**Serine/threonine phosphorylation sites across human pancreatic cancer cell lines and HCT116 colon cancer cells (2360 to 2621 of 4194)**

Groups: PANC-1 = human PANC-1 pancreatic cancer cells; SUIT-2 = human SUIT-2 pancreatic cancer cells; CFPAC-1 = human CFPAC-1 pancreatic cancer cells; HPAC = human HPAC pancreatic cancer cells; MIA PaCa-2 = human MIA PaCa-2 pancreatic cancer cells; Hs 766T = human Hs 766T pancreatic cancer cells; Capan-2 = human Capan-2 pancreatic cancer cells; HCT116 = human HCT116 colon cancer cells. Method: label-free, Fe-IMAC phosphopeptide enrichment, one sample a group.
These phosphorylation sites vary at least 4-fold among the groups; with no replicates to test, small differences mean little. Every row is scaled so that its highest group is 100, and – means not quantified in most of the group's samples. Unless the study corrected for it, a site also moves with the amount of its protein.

gene	residue	accession	PANC-1	SUIT-2	CFPAC-1	HPAC	MIA PaCa-2	Hs 766T	Capan-2	HCT116
MMP15	S589	P51511	6	–	–	–	9	–	29	100
MAP7D2	S290	Q96T17	100	–	6	–	7	3	–	–
MTCL1	S43	Q9Y4B5	43	100	35	18	46	11	10	27
NIPBL	S350	Q6KC79	–	42	17	44	100	84	60	49
CBL	S804	P22681	66	–	–	–	9	100	81	13
ERRFI1	T131	Q9UJM3	100	30	8	18	–	9	–	14
AFF4	S836	Q9UHB7	24	29	23	33	12	100	53	21
PPP2R5D	S88 and/or S89	Q14738	83	71	15	55	90	100	60	92
RALGAPA2	S373	Q2PPJ7	13	21	75	55	27	16	100	–
HNRNPA3	S366	P51991	–	21	26	–	19	17	22	100
TOMM70	S91	O94826	88	9	42	38	28	45	100	46
RANBP2	T2613	P49792	100	100	31	16	94	89	50	99
RB1	S807	P06400	23	48	10	36	73	55	100	43
PCIF1	S30	Q9H4Z3	82	100	91	–	–	33	23	–
EPS8	S659 and/or S662	Q12929	21	11	57	100	10	–	33	14
TPD52L2	S21	O43399	90	37	70	30	100	55	39	18
ENO1	S263	P06733	47	41	100	27	23	22	17	53
FKBP1A	S9	P62942	43	8	100	30	24	15	21	12
GDAP1	S11	Q8TB36	40	13	73	100	–	–	77	58
MAP3K11	S507	Q16584	100	65	38	44	56	85	36	15
SPIRE1	S387	Q08AE8	100	30	12	32	69	39	–	35
TNKS1BP1	S1533	Q9C0C2	22	11	55	46	54	100	72	13
ARHGEF10	S1283	O15013	98	57	48	3	–	20	100	73
MTDH	S298	Q86UE4	26	–	100	21	50	11	–	48
MYO9B	S1405	Q13459	100	53	35	14	–	–	–	–
CRTC2	S456	Q53ET0	63	55	56	100	20	36	36	17
MARVELD2	S116 and/or S120	Q8N4S9	66	26	87	100	14	–	86	68
PPP1R13L	S158	Q8WUF5	66	31	100	70	20	27	24	–
JUN	S243	P05412	39	100	41	13	56	34	–	24
OCLN	S358	Q16625	31	–	100	29	13	–	–	31
SLC20A1	S265 and/or S269	Q8WUM9	15	38	–	19	100	62	54	89
PALLD	S641	Q8WX93	–	–	–	–	–	7	–	100
BICC1	S26	Q9H694	–	100	56	–	6	–	–	–
ZNF318	S136	Q5VUA4	100	74	60	39	29	40	17	56
SHANK2	S446	Q9UPX8	–	53	100	29	53	9	38	–
BAZ2A	S1397	Q9UIF9	25	39	18	–	47	35	29	100
ARHGAP18	S69	Q8N392	12	–	100	52	38	58	–	49
LMNA	S423	P02545	39	30	100	33	15	41	12	18
RFFL	S240	Q8WZ73	59	54	100	46	14	7	54	26
TUBA1B/TUBA4A	S340	P68363	100	54	83	84	85	48	16	–
FLNB	S983	O75369	44	60	100	89	67	47	36	13
NUCKS1	T202	Q9H1E3	37	26	49	67	35	51	100	19
BAIAP2L1	T276	Q9UHR4	60	11	42	100	20	–	96	15
LYSMD2	S24	Q8IV50	100	49	45	52	30	11	39	98
CLIP2	T177	Q9UDT6	–	63	54	10	–	–	100	–
NSD2	T544	O96028	20	49	12	15	100	51	68	–
APBB2	S412	Q92870	16	14	12	14	100	–	17	–
PALLD	S984	Q8WX93	–	–	–	26	–	82	2	100
CLMN	S301	Q96JQ2	11	22	100	45	19	10	72	5
AHNAK2	S4966	Q8IVF2	100	46	34	8	45	7	14	–
HNRNPM	S575	P52272	35	30	34	33	40	27	22	100
DNPH1	S169	O43598	52	50	98	22	43	100	85	88
KRT7	S254	P08729	–	–	21	100	18	–	8	–
HS1BP3	S249	Q53T59	34	13	52	–	–	100	86	28
PARVB/PARVA	T28	Q9HBI1	18	18	18	8	52	29	100	13
RRP15	T19	Q9Y3B9	25	7	4	12	39	58	42	100
NEDD4	S747	P46934	100	36	62	36	44	33	13	11
FAM83H	S998	Q6ZRV2	30	17	47	77	55	61	100	29
DUT	S99	P33316	100	8	–	9	–	–	7	–
POLR1G	S136	O15446	37	59	7	29	23	35	12	100
YBX3	S203	P16989	48	100	14	38	65	66	37	–
PSMB10	S230	P40306	15	35	100	21	6	–	66	–
YEATS2	S536	Q9ULM3	14	–	32	–	14	–	–	100
WRNIP1	S91 and/or S92	Q96S55	24	19	66	43	42	–	33	100
CARMIL2	S1381	Q6F5E8	5	28	–	–	5	20	–	100
STK39	T354	Q9UEW8	9	9	39	100	11	10	44	46
STK11IP	S387	Q8N1F8	31	49	33	86	24	94	52	100
TJP2	S1068	Q9UDY2	–	–	32	100	9	–	–	–
FLNB	S2107	O75369	5	25	–	86	100	43	28	8
TBC1D5	S541	Q92609	8	–	13	10	21	21	30	100
PHF6	S199	Q8IWS0	33	19	–	25	15	–	11	100
LSR	S581	Q86X29	–	6	20	100	–	–	35	63
SMAD3	T8	P84022	18	12	100	32	3	7	6	–
PPFIBP1	S540	Q86W92	45	9	–	–	18	8	–	100
KIFC3	S784	Q9BVG8	–	100	21	16	29	29	20	–
DDA1	S95	Q9BW61	14	64	38	51	58	32	48	100
ERICH1	S238	Q86X53	16	28	–	43	40	100	–	88
DNMT1	S714	P26358	47	78	–	12	59	66	32	100
MPRIP	S224	Q6WCQ1	22	77	62	47	100	96	43	11
PARP10	S431	Q53GL7	–	19	72	–	–	100	45	–
RANBP3	S100 and/or S108	Q9H6Z4	24	41	27	43	75	48	64	100
SIN3B	S740	O75182	100	55	18	16	–	13	–	16
PALM	T141 and/or T145	O75781	17	41	–	–	–	100	8	13
PPP1R18	S432	Q6NYC8	18	47	57	–	17	100	5	14
SYTL4	S289	Q96C24	–	29	28	26	40	100	42	10
FAM83B	S664	Q5T0W9	–	2	100	10	3	–	9	16
TSC22D3	S122	Q99576	21	39	100	82	–	–	–	–
MISP	S575	Q8IVT2	–	76	73	100	5	–	13	35
GTF2I	S210	P78347	43	50	20	37	69	63	100	77
EHD4	S459	Q9H223	98	23	100	18	26	21	10	11
ITGB4	S1486	P16144	–	–	100	–	–	10	60	–
ITGB4	S1515	P16144	6	32	100	–	43	31	83	–
ITGB4	S1518	P16144	6	32	100	61	–	31	–	–
NECTIN3	S465	Q9NQS3	–	23	32	32	100	–	5	9
MLPH	S201	Q9BV36	–	18	61	100	16	–	49	–
PHLDB2	T550	Q86SQ0	5	26	12	–	100	77	6	–
SYNPO	S754	Q8N3V7	100	–	11	32	–	76	–	–
SLC12A7	T973	Q9Y666	100	14	18	63	–	–	47	28
SAMD4A	S420	Q9UPU9	20	45	100	57	55	–	–	–
TANC2	T434	Q9HCD6	88	21	100	–	–	–	34	–
RGL2	S578	O15211	–	17	100	–	21	–	–	–
CCP110	S372	O43303	100	43	43	26	70	16	36	34
PTPN1	S50	P18031	49	23	100	22	24	–	39	19
TLE3	T259	Q04726	33	15	50	100	–	–	–	–
ITGB4	T1505	P16144	–	–	–	2	39	44	100	3
ZFYVE19	S354	Q96K21	100	19	71	28	49	75	49	37
PDZD8	S521	Q8NEN9	50	41	100	16	–	–	–	68
RSF1	S604	Q96T23	69	85	29	73	85	52	100	21
SP100	S407 and/or S409 and/or S410	P23497	8	29	49	58	100	100	87	49
PDE5A	T137	O76074	100	–	–	8	–	–	–	–
MCM3AP	S527	O60318	100	57	64	40	41	22	20	52
RHPN2/RHPN2P1	S639	Q8IUC4	100	–	31	72	9	–	–	–
ATRX	S598	P46100	68	98	–	16	100	72	79	98
CD2AP	S510	Q9Y5K6	78	95	100	15	42	22	59	13
CD2AP	S514	Q9Y5K6	78	95	100	15	42	22	59	–
LIG1	S141	P18858	74	76	16	59	68	49	72	100
PLEC	S4613	Q15149	35	22	100	52	28	11	31	–
NHSL3	S514	Q9P206	–	27	73	100	27	86	82	15
FGD6	S515	Q6ZV73	30	17	100	38	51	6	52	11
STMN1/STMN2	S46	P16949	33	15	30	32	50	22	55	100
BRSK2/BRSK1	S489	Q8IWQ3	48	40	–	–	12	9	39	100
EIF4EBP1	T46	Q13541	32	88	15	47	53	100	34	26
ENAH	S531	Q8N8S7	–	22	61	68	–	–	100	12
CAMSAP3	S431	Q9P1Y5	–	40	25	40	–	–	65	100
PPP1R18	S125	Q6NYC8	45	100	62	–	–	98	9	21
AKAP12	S381	Q02952	22	82	12	–	100	–	–	98
PABIR2	S58	Q7Z309	43	100	–	26	18	23	33	31
TPI1	S80	P60174	14	31	40	66	19	32	33	100
RANBP2/RGPD4	S2276	P49792	51	72	19	26	63	47	49	100
RAD18	S471	Q9NS91	18	43	–	21	83	100	–	–
PHLDB1	S381	Q86UU1	73	25	41	–	100	39	39	4
PKP3	S314	Q9Y446	–	10	100	27	13	15	89	41
ARFIP1	S132	P53367	–	–	–	14	11	32	100	63
SEPTIN7	S334	Q16181	94	39	100	19	53	52	45	31
ERCC6L	S1069	Q2NKX8	92	72	42	19	48	79	40	100
ERBIN	S1286	Q96RT1	–	–	49	100	14	9	86	39
ATXN7L3B	S92	Q96GX2	49	29	15	81	64	18	–	100
GLCCI1	S303	Q86VQ1	100	10	17	–	–	10	15	14
COPE	S99	O14579	9	18	38	22	100	26	46	11
PLEC	S125	Q15149	100	51	11	–	69	66	37	33
CTNND1	T906	O60716	15	–	60	24	12	35	100	–
BAIAP2	T360	Q9UQB8	100	24	89	42	38	13	37	47
EPB41L1	S544	Q9H4G0	–	18	46	79	–	100	33	4
MTCL1	S1514	Q9Y4B5	38	100	34	19	60	33	13	31
RANBP2	S1573	P49792	100	76	–	27	35	22	25	91
PHLDB2	S415	Q86SQ0	–	11	35	15	100	63	10	–
ZC3HC1	S338	Q86WB0	16	28	14	11	38	41	35	100
CTTN	S11	Q14247	48	13	19	41	18	68	100	–
RIOK1	S21 and/or S22	Q9BRS2	–	–	16	14	22	–	20	100
MARCKSL1	T148	P49006	59	56	67	23	24	–	18	100
TMCC3/TMCC2	S216	Q9ULS5	–	7	100	49	78	20	–	18
FLNB	T2553	O75369	–	–	63	100	22	30	11	–
EIF3K	S217	Q9UBQ5	100	37	3	6	15	14	10	10
BAG3	S274	O95817	–	–	–	–	17	100	18	53
STK26	S300 and/or S304 and/or S306	Q9P289	–	–	–	9	–	77	100	63
GATAD2A	T189	Q86YP4	30	100	27	21	68	66	73	90
IRS2	S365	Q9Y4H2	–	34	36	100	9	61	28	10
APIP	S87	Q96GX9	66	100	24	18	67	78	55	–
MTA3	S428	Q9BTC8	–	54	15	–	45	21	100	65
KIAA1217	S169	Q5T5P2	42	–	19	–	23	100	–	–
AKAP13	S2709	Q12802	19	37	100	50	43	47	18	27
CARS1	S307	P49589	100	–	–	–	20	–	10	–
CAMSAP3	S334	Q9P1Y5	8	61	77	98	19	–	100	79
TCOF1	S1378	Q13428	71	100	21	28	96	82	69	87
MDH1	S241	P40925	27	23	–	100	83	33	52	54
AHNAK	S5735	Q09666	–	–	–	–	60	–	100	10
EIF4B	S409	P23588	46	52	17	28	34	43	26	100
GPS1	S474	Q13098	19	27	100	33	19	54	36	17
MTCL1	S306	Q9Y4B5	51	100	24	18	52	47	12	30
KAT7	T88	O95251	44	94	19	33	90	100	70	78
FAM83B	S466	Q5T0W9	–	–	100	12	–	1	12	16
AFF4	S1058	Q9UHB7	21	43	44	74	56	94	100	42
TRMT1	S625	Q9NXH9	56	60	17	38	31	48	27	100
ZEB1	S679	P37275	16	–	–	–	67	100	–	–
TCEAL3	S65	Q969E4	86	44	100	14	67	68	20	–
ZNF217	S407	O75362	100	52	38	90	41	47	67	19
SURF6	S138	O75683	22	27	–	21	25	14	10	100
NHSL3	S545	Q9P206	37	34	49	100	17	54	42	30
CENPF	S3054	P49454	94	20	30	17	100	–	40	53
CBX3	S95	Q13185	15	62	45	63	55	87	100	77
IL1RAP	S556 and/or S557	Q9NPH3	–	–	–	7	100	13	10	–
NAB1	S395	Q13506	–	12	19	10	–	100	–	–
HADHA	S756	P40939	100	69	29	–	40	16	30	26
PHLDB2	S909	Q86SQ0	–	24	11	–	100	31	–	11
BTF3	S30	P20290	47	22	18	–	100	17	17	29
TNS1	S1418	Q9HBL0	–	–	–	–	22	100	–	19
RAB11FIP1	S339 and/or S345	Q6WKZ4	9	21	100	51	14	–	40	19
LIMCH1	S169	Q9UPQ0	–	–	35	23	100	–	12	2
PALM2AKAP2	S352	Q9Y2D5	17	–	58	–	–	100	–	40
ITPRID2	S746	P28290	51	90	98	18	21	–	26	100
LMNA	S636	P02545	29	10	48	56	34	100	64	43
PROM2	S818	Q8N271	–	–	12	–	–	–	100	–
UFD1	S299	Q92890	–	–	68	–	13	100	48	25
EPS8	T223	Q12929	–	–	78	89	15	–	100	–
ENO1	S419	P06733	58	20	100	61	34	–	22	41
PARP4	S1288	Q9UKK3	–	–	–	–	19	100	47	–
TTC7B	S160	Q86TV6	13	71	–	–	100	21	21	17
REPS1	S170	Q96D71	53	68	18	70	35	59	68	100
C6orf132	S275	Q5T0Z8	11	15	100	–	11	–	65	–
IL6ST	S825	P40189	72	100	28	19	–	32	13	–
FAM110C	S241	Q1W6H9	–	16	100	51	–	–	37	20
HECTD1	S357	Q9ULT8	15	18	51	–	23	31	–	100
ITPRID2	S1161	P28290	–	100	–	53	27	24	46	36
RECQL5	S727	O94762	–	37	–	13	65	48	32	100
DDX10	S7	Q13206	66	49	18	21	71	48	40	100
LPIN2	S186 and/or S187	Q92539	32	15	–	49	72	47	100	–
IARS1	S1047	P41252	34	15	71	100	45	–	65	73
STAMBPL1	S242	Q96FJ0	31	100	30	44	32	26	42	18
ACTN1	S348	P12814	–	12	100	–	–	–	–	–
ZNF687	S227	Q8N1G0	–	50	57	5	88	–	100	–
RNF214	S511	Q8ND24	100	82	85	18	34	40	46	24
HNRNPUL2	S185	Q1KMD3	35	33	100	48	57	20	32	–
LIMCH1	S523	Q9UPQ0	–	–	15	10	100	–	–	–
ARHGAP27	S182	Q6ZUM4	–	8	100	30	9	25	13	–
EPN1	S447	Q9Y6I3	100	–	14	10	–	–	–	–
EPN1	T470	Q9Y6I3	58	–	17	17	34	33	33	100
RTKN	S106	Q9BST9	76	63	100	34	72	–	24	65
GLCCI1	S406	Q86VQ1	100	22	33	–	–	–	–	–
FUBP1	T153	Q96AE4	52	32	100	58	56	22	43	36
IRS1	S3	P35568	52	51	36	100	23	60	59	–
MED13L	S923	Q71F56	98	37	14	6	30	14	27	100
ITPR3	S2670	Q14573	49	12	100	81	64	19	50	–
TJP2	T462	Q9UDY2	–	17	37	100	21	–	–	8
TJP2	S461	Q9UDY2	–	17	37	100	21	–	98	8
ERBIN	S852	Q96RT1	–	18	86	100	48	–	93	–
TNKS1BP1	S228	Q9C0C2	21	24	100	46	25	54	27	10
TNS3	S850	Q68CZ2	100	37	29	20	46	35	40	10
ITPRID2	S1055	P28290	–	65	38	–	–	15	–	100
STK4	S320	Q13043	17	35	31	40	82	100	12	22
MICAL3	S1649	Q7RTP6	40	93	55	36	100	–	12	25
CEP170/CEP170P1	S1407	Q5SW79	13	9	16	5	4	100	28	7
FNBP1	S497	Q96RU3	100	–	18	18	–	67	22	–
MEIS1	S196	O00470	–	7	10	9	3	–	100	–
MYOF	S1915	Q9NZM1	47	44	74	19	53	100	23	5
NSD2	S121	O96028	16	72	10	25	100	41	–	68
RABEP1	S407	Q15276	31	100	28	25	88	72	21	97
PTPN14	T579	Q15678	70	15	100	–	34	31	30	–
PLEKHA5	T438	Q9HAU0	4	15	31	38	23	–	100	15
SPAG1	S423	Q07617	30	16	28	100	51	35	30	–
ORC2	T226	Q13416	69	100	7	16	52	83	59	42
ELK3	S396	P41970	16	56	27	37	58	100	30	12
SVIL	S968	O95425	13	–	–	12	15	100	33	–
ZFAND5	S48	O76080	–	33	44	31	23	54	100	79
SLK	S189	Q9H2G2	59	43	95	90	19	100	57	15
ATRIP	S224	Q8WXE1	39	86	16	21	100	65	35	82
TACC1	T504	O75410	15	43	32	32	26	100	17	44
MICALL2	S153	Q8IY33	100	20	72	76	17	20	37	13
TOP2B	S1375	Q02880	47	56	22	100	89	31	76	21
SCRIB	S1486	Q14160	65	50	100	48	51	66	76	20
PAK4	S258	O96013	100	–	16	–	–	11	–	–
LMO7	S276	Q8WWI1	24	34	13	100	39	61	–	–
CRTC1	S64	Q6UUV9	51	24	67	58	35	39	100	21
SLC4A2	S132	P04920	40	28	–	40	14	46	100	16
SEMA4B	S818	Q9NPR2	100	14	38	–	17	–	37	–
PMS2	S523	P54278	100	39	–	17	–	48	28	–
LLGL2	S1000	Q6P1M3	23	–	33	40	–	–	100	23
CDR2L	S179	Q86X02	43	48	4	46	39	64	100	46
WRAP53	S85	Q9BUR4	43	43	15	35	36	–	15	100
IFIT3	S478	O14879	30	18	29	53	22	100	36	–
TIAM1	S231	Q13009	22	23	100	73	–	–	58	66
R3HDM1/ARPP21	S282	Q15032	–	32	27	16	34	75	56	100
CIT	S440	O14578	76	82	29	16	100	100	40	46